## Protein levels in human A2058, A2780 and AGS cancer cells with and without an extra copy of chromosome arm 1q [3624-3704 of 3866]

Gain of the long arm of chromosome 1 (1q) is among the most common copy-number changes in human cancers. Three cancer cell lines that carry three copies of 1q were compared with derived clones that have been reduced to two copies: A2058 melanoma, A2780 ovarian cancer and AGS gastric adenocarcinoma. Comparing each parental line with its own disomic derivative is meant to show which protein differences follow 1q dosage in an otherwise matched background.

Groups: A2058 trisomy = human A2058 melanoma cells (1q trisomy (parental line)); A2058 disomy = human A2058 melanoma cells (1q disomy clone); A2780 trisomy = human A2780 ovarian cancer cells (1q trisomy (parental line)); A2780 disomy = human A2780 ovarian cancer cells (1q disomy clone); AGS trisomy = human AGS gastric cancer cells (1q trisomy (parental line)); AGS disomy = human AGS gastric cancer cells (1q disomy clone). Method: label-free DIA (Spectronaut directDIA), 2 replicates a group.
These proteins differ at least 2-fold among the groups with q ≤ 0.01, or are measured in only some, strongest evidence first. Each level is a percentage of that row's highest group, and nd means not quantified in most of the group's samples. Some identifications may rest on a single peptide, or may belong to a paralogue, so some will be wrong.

| symbol | A2058 trisomy | A2058 disomy | A2780 trisomy | A2780 disomy | AGS trisomy | AGS disomy |
| --- | --- | --- | --- | --- | --- | --- |
| NECTIN1 | 50 | 56 | 84 | 52 | 56 | 100 |
| MPC1 | 100 | 82 | 39 | 39 | 93 | 83 |
| USE1 | 62 | 100 | 56 | 35 | 42 | 51 |
| NFKBIB | 100 | 75 | 81 | 84 | 70 | 48 |
| ITGB1 | 43 | 100 | 43 | 52 | 59 | 76 |
| MMAB | 100 | 59 | 47 | 49 | 44 | 53 |
| SNTB1 | 72 | 44 | nd | nd | 100 | 90 |
| BOLA3 | 68 | 44 | 80 | 100 | 55 | 58 |
| PAK1 | 70 | 89 | 56 | 43 | 88 | 100 |
| RAP1A | 71 | 81 | 42 | 43 | 75 | 100 |
| KIF23 | 55 | 100 | 59 | 46 | 70 | 81 |
| CYB5B | 48 | 65 | 47 | 53 | 55 | 100 |
| MTERF4 | 71 | 70 | 100 | 81 | 65 | 43 |
| CCDC90B | 59 | 78 | 43 | 48 | 86 | 100 |
| MAP4 | 51 | 44 | 57 | 59 | 75 | 100 |
| SCD | 100 | 35 | 76 | 63 | 59 | 67 |
| GSTT1 | 80 | 98 | 43 | 53 | 100 | 78 |
| TIMM23 | 64 | 55 | 100 | 87 | 52 | 50 |
| MAPK9 | 59 | 50 | 81 | 91 | 81 | 100 |
| EBP | 40 | 44 | 72 | 40 | 71 | 100 |
| HMSD | 42 | 100 | nd | nd | nd | nd |
| PPIA | 100 | 95 | 49 | 56 | 72 | 82 |
| HIGD2A | 70 | 69 | 100 | 94 | 46 | 56 |
| TMEM120A | 39 | 38 | 100 | 85 | 75 | 94 |
| PPWD1 | 54 | 49 | 100 | 93 | 69 | 64 |
| FNDC3A | 79 | 100 | 66 | 55 | 37 | 64 |
| TMEM50B | 91 | 43 | 70 | 98 | 100 | 53 |
| VMP1 | 87 | 100 | 81 | 62 | 37 | 58 |
| LRRC57 | 70 | 50 | 100 | 87 | 63 | 67 |
| CRYBG1 | 58 | 85 | 49 | 38 | 95 | 100 |
| ABHD17B | 100 | 71 | 66 | 70 | 48 | 48 |
| CUEDC1 | 92 | 93 | 50 | 100 | 56 | 66 |
| C6orf136 | 100 | 83 | 55 | 44 | 48 | 52 |
| SENP8 | 69 | 99 | 34 | 38 | 83 | 100 |
| PIGK | 79 | 100 | 51 | 43 | 61 | 74 |
| UBE2E1 | 61 | 49 | 100 | 87 | 94 | 100 |
| TDP1 | 45 | 49 | 100 | 83 | 58 | 46 |
| SUPT6H | 80 | 49 | 93 | 95 | 100 | 96 |
| SLC38A10 | 46 | 44 | 56 | 52 | 100 | 69 |
| TXN2 | 100 | 100 | 48 | 68 | 74 | 76 |
| CST1 | 42 | 37 | nd | nd | 100 | 40 |
| BLM | 67 | 67 | 100 | 81 | 48 | 56 |
| CRELD2 | 90 | 87 | 43 | 62 | 100 | 64 |
| SCCPDH | 90 | 53 | 70 | 43 | 100 | 79 |
| CMIP | 44 | 68 | 57 | 69 | 80 | 100 |
| CMTM6 | 66 | 85 | 55 | 49 | 97 | 100 |
| HASPIN | 100 | 72 | 87 | 39 | 67 | 67 |
| CCNC | 98 | 76 | 51 | 48 | 100 | 96 |
| HSP90AB2P | 85 | 85 | 100 | 81 | 45 | 51 |
| NOTCH1 | 84 | 53 | 100 | 86 | 49 | 63 |
| COA1 | 94 | 100 | 74 | 68 | 45 | 39 |
| FIRRM | 59 | 55 | 72 | 41 | 100 | 75 |
| METTL14 | 52 | 49 | 85 | 80 | 100 | 76 |
| E2F4 | 56 | 63 | 82 | 100 | 52 | 48 |
| ACOT7 | 100 | 97 | 49 | 60 | 68 | 88 |
| CIC | 82 | 93 | 49 | 41 | 89 | 100 |
| TMEM35B | 63 | 95 | 100 | 93 | 36 | 48 |
| MPP7 | 66 | nd | 40 | nd | 100 | 71 |
| RPAIN | 100 | 69 | 86 | 78 | 52 | 49 |
| TIMM17A | 79 | 48 | 100 | 73 | 66 | 61 |
| CTSF | 58 | 44 | 47 | 100 | nd | nd |
| HOXC8 | 39 | 37 | 100 | 68 | 58 | nd |
| RPS19BP1 | 49 | 52 | 100 | 90 | 47 | 44 |
| EXT2 | 46 | 65 | 42 | 80 | 61 | 100 |
| TMEM167B | 90 | 82 | 89 | 100 | 64 | 49 |
| IQSEC1 | 64 | 62 | 91 | 100 | 68 | 39 |
| TMEM184B | 55 | 100 | 38 | 46 | 39 | 41 |
| DCTPP1 | 54 | 41 | 80 | 96 | 100 | 93 |
| PRKAR2B | 100 | 79 | 75 | 91 | 45 | 51 |
| METTL21A | 90 | 100 | 62 | 81 | 42 | 48 |
| SLC7A6OS | 100 | 81 | 76 | 92 | 43 | 41 |
| SLC35B3 | 55 | 75 | 48 | 62 | 100 | 83 |
| FARP2 | 100 | 46 | 78 | 67 | 98 | 80 |
| RAB29 | 100 | 71 | 63 | 45 | 69 | 47 |
| ASPM | 48 | 52 | 100 | 58 | 92 | 58 |
| PRAME | 87 | 100 | 37 | 42 | nd | nd |
| RHOB | 45 | 79 | 50 | 73 | 95 | 100 |
| REEP5 | 40 | 58 | 50 | 51 | 69 | 100 |
| ARHGAP39 | 63 | 37 | 93 | 100 | 73 | 86 |
| TAOK2 | 44 | 49 | 65 | 54 | 79 | 100 |
| REEP4 | 73 | 100 | 46 | 38 | 68 | 75 |